Title: Negative-mode metabolite profile of human HOG oligodendroglioma cells with or without IDH1 R132H, treated with the DHODH inhibitor BAY 2402234

Human HOG oligodendroglioma cells carrying either an empty vector or mutant IDH1 R132H were exposed to 10 nM BAY 2402234 or DMSO for 24 hours before metabolite extraction. The R132H enzyme converts 2-oxoglutarate to 2-hydroxyglutarate. BAY 2402234 blocks dihydroorotate dehydrogenase, the fourth step of de novo pyrimidine synthesis, which lies downstream of carbamoyl aspartate formation. Extracts were analysed by HILIC LC-MS in negative ion mode.

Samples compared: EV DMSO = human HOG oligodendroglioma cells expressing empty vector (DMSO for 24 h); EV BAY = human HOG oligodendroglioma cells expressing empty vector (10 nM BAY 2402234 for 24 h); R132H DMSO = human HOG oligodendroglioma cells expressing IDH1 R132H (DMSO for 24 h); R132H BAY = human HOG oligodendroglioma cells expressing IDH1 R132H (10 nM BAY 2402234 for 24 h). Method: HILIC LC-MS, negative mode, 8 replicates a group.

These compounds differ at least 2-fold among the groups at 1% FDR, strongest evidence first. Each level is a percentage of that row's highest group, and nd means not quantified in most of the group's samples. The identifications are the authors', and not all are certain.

molecule,EV DMSO,EV BAY,R132H DMSO,R132H BAY
Dihydroorotic acid,<1,100,<1,85
Ureidosuccinic acid,<1,100,<1,81
2-Hydroxyglutaric acid,3,1,100,69
UTP,100,4,85,4
UDP,100,6,94,7
Aspartic acid,14,100,17,69
Pyruvic acid,18,100,18,79
Deoxyinosine,7,98,11,100
dTTP,100,8,91,8
UDP-glucose,100,15,96,16
Saccharopine,100,39,14,11
Cysteinesulfinic acid,62,18,100,14
Hydroxyphenyllactic acid,97,23,100,37
trans-Aconitic acid,89,14,100,34
N-Acetylcysteine,100,25,94,24
TMP,79,11,100,12
3-(2-Hydroxyphenyl)propanoic acid,85,24,100,40
UMP,98,24,100,26
2-Mannosyl-3-phosphoglycerate,100,16,64,11
Hexitol,80,35,100,45
IMP,100,16,66,13
N-Acetylasparagine,84,23,100,27
Xanthosine monophosphate,59,8,100,18
2-Oxoadipic acid,100,79,16,31
2-Oxoglutaric acid,100,32,55,32
myo-Inositol,32,85,41,100
Deoxyribose,40,100,28,46
FA 6:0;O,77,36,100,48
N-Acetylmethionine,100,43,87,42
Phosphodimethylethanolamine,100,75,32,37
N-Acetylhexosamine phosphate,26,76,27,100
Glutaric acid,100,54,90,41
Citric acid or Isocitric acid,93,27,100,47
dTDP-glucose,100,85,27,93
Glucuronolactone,88,32,100,39
Sedoheptulose 7-phosphate,100,41,82,41
"Fructose 1,6-bisphosphate",100,30,84,33
Glycerophosphoethanolamine,41,80,72,100
dCDP,100,52,73,27
dATP,19,100,30,64
dCTP,84,38,100,48
Glucosamine 6-phosphate,38,80,61,100
Pimelic acid,64,100,38,46
Dihydroxyacetone phosphate,52,39,100,51
Ophthalmic acid,48,100,56,99
Tartaric acid,66,100,60,47

The intermediates upstream of DHODH, dihydroorotic acid and ureidosuccinic acid (carbamoyl aspartate), are barely detectable without the drug and accumulate strongly with it. Most downstream pyrimidine nucleotides fall sharply in both lines; these include UMP, UDP, UTP, UDP-glucose and dTTP. 2-Hydroxyglutaric acid is highest in the IDH1 R132H cells, as expected for the mutant enzyme.